Human plasma triacylglycerols before and after a gamma-linolenic acid-rich or control fat test meal

Healthy adults ate, on separate days in a blinded crossover design, a test meal containing either borage oil, which is rich in gamma-linolenic acid (GLA, 18:3 n-6), or a control fat blended from corn, safflower, sunflower and olive oils. Blood plasma was drawn before the meal and 2 and 4 hours afterwards. Lipids were extracted and measured by reversed-phase LC with QTOF mass spectrometry in positive ion mode, with internal standards used for calibration. Dietary fat reaches the blood as triacylglycerols packed in chylomicrons, so plasma triacylglycerol composition after a meal partly reflects the fat that was eaten.

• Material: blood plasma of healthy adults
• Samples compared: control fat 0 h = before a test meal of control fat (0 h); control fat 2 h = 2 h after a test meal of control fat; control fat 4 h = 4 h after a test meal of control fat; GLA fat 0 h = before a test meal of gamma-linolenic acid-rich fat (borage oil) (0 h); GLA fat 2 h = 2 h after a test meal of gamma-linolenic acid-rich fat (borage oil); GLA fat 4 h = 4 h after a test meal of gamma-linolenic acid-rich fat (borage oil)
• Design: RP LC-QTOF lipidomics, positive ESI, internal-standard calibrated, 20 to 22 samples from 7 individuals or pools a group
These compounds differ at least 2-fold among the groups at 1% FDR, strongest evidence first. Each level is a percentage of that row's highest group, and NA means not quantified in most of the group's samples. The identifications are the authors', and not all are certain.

TG 54:8: control fat 0 h = 1, control fat 2 h = 2, control fat 4 h = 2, GLA fat 0 h = 2, GLA fat 2 h = 89, GLA fat 4 h = 100; TG 48:5: control fat 0 h = 2, control fat 2 h = 25, control fat 4 h = 13, GLA fat 0 h = 2, GLA fat 2 h = 100, GLA fat 4 h = 95; TG 48:4: control fat 0 h = 4, control fat 2 h = 100, control fat 4 h = 75, GLA fat 0 h = 5, GLA fat 2 h = 96, GLA fat 4 h = 86; TG 44:2: control fat 0 h = 3, control fat 2 h = 100, control fat 4 h = 54, GLA fat 0 h = 5, GLA fat 2 h = 74, GLA fat 4 h = 47; TG 58:4: control fat 0 h = 7, control fat 2 h = 10, control fat 4 h = 12, GLA fat 0 h = 5, GLA fat 2 h = 99, GLA fat 4 h = 100; TG 46:2: control fat 0 h = 4, control fat 2 h = 100, control fat 4 h = 63, GLA fat 0 h = 6, GLA fat 2 h = 84, GLA fat 4 h = 50; TG 46:3: control fat 0 h = 5, control fat 2 h = 62, control fat 4 h = 38, GLA fat 0 h = 6, GLA fat 2 h = 100, GLA fat 4 h = 84; TG 58:3: control fat 0 h = 7, control fat 2 h = 36, control fat 4 h = 30, GLA fat 0 h = 7, GLA fat 2 h = 100, GLA fat 4 h = 74; TG 40:0: control fat 0 h = 4, control fat 2 h = 100, control fat 4 h = 48, GLA fat 0 h = 4, GLA fat 2 h = 74, GLA fat 4 h = 41; TG 60:3: control fat 0 h = 9, control fat 2 h = 41, control fat 4 h = 27, GLA fat 0 h = 5, GLA fat 2 h = 100, GLA fat 4 h = 92; TG 58:2: control fat 0 h = 8, control fat 2 h = 66, control fat 4 h = 52, GLA fat 0 h = 9, GLA fat 2 h = 100, GLA fat 4 h = 75; TG 44:1: control fat 0 h = 4, control fat 2 h = 100, control fat 4 h = 61, GLA fat 0 h = 5, GLA fat 2 h = 61, GLA fat 4 h = 34; TG 54:7: control fat 0 h = 7, control fat 2 h = 25, control fat 4 h = 25, GLA fat 0 h = 8, GLA fat 2 h = 100, GLA fat 4 h = 95; TG 44:0: control fat 0 h = 6, control fat 2 h = 100, control fat 4 h = 45, GLA fat 0 h = 9, GLA fat 2 h = 76, GLA fat 4 h = 43; TG 48:3: control fat 0 h = 8, control fat 2 h = 100, control fat 4 h = 69, GLA fat 0 h = 9, GLA fat 2 h = 66, GLA fat 4 h = 57; TG 46:1: control fat 0 h = 6, control fat 2 h = 100, control fat 4 h = 65, GLA fat 0 h = 8, GLA fat 2 h = 57, GLA fat 4 h = 38; TG 56:2: control fat 0 h = 13, control fat 2 h = 74, control fat 4 h = 56, GLA fat 0 h = 15, GLA fat 2 h = 100, GLA fat 4 h = 69; TG 58:5: control fat 0 h = 18, control fat 2 h = 15, control fat 4 h = 21, GLA fat 0 h = 14, GLA fat 2 h = 100, GLA fat 4 h = 87; TG 42:0: control fat 0 h = 6, control fat 2 h = 100, control fat 4 h = 46, GLA fat 0 h = 8, GLA fat 2 h = 68, GLA fat 4 h = 35; TG 52:6: control fat 0 h = 9, control fat 2 h = 13, control fat 4 h = 14, GLA fat 0 h = 9, GLA fat 2 h = 90, GLA fat 4 h = 100; TG 56:1: control fat 0 h = 7, control fat 2 h = 100, control fat 4 h = 58, GLA fat 0 h = 10, GLA fat 2 h = 90, GLA fat 4 h = 56; TG 56:3: control fat 0 h = 20, control fat 2 h = 52, control fat 4 h = 37, GLA fat 0 h = 14, GLA fat 2 h = 100, GLA fat 4 h = 77; TG 50:6: control fat 0 h = 6, control fat 2 h = 25, control fat 4 h = 26, GLA fat 0 h = 17, GLA fat 2 h = 100, GLA fat 4 h = 88.
TG 60:2: control fat 0 h = 6, control fat 2 h = 80, control fat 4 h = 29, GLA fat 0 h = 5, GLA fat 2 h = 100, GLA fat 4 h = 27; TG 56:9: control fat 0 h = 19, control fat 2 h = 23, control fat 4 h = 23, GLA fat 0 h = 18, GLA fat 2 h = 70, GLA fat 4 h = 100; TG 52:5: control fat 0 h = 16, control fat 2 h = 35, control fat 4 h = 31, GLA fat 0 h = 19, GLA fat 2 h = 78, GLA fat 4 h = 100; TG 56:4: control fat 0 h = 28, control fat 2 h = 45, control fat 4 h = 42, GLA fat 0 h = 25, GLA fat 2 h = 100, GLA fat 4 h = 85; TG 54:6: control fat 0 h = 21, control fat 2 h = 79, control fat 4 h = 59, GLA fat 0 h = 19, GLA fat 2 h = 100, GLA fat 4 h = 93; TG 58:6: control fat 0 h = 22, control fat 2 h = 28, control fat 4 h = 26, GLA fat 0 h = 27, GLA fat 2 h = 100, GLA fat 4 h = 88; TG 54:5: control fat 0 h = 33, control fat 2 h = 100, control fat 4 h = 83, GLA fat 0 h = 32, GLA fat 2 h = 83, GLA fat 4 h = 79; TG 54:4: control fat 0 h = 44, control fat 2 h = 100, control fat 4 h = 87, GLA fat 0 h = 37, GLA fat 2 h = 73, GLA fat 4 h = 63; TG 54:3: control fat 0 h = 48, control fat 2 h = 100, control fat 4 h = 82, GLA fat 0 h = 46, GLA fat 2 h = 74, GLA fat 4 h = 59.

Highly unsaturated triacylglycerols such as TG 54:8, 54:7 and 48:5 rise far less after the control fat than after borage oil, after which they climb steeply, as expected if GLA is carried into the triacylglycerols that enter the blood after the meal. Shorter species with few double bonds, such as TG 40:0 to 46:2, peak 2 hours after either meal and are highest after the control fat. The groups are repeated test days in the same small set of people, so differences between individuals run through every group.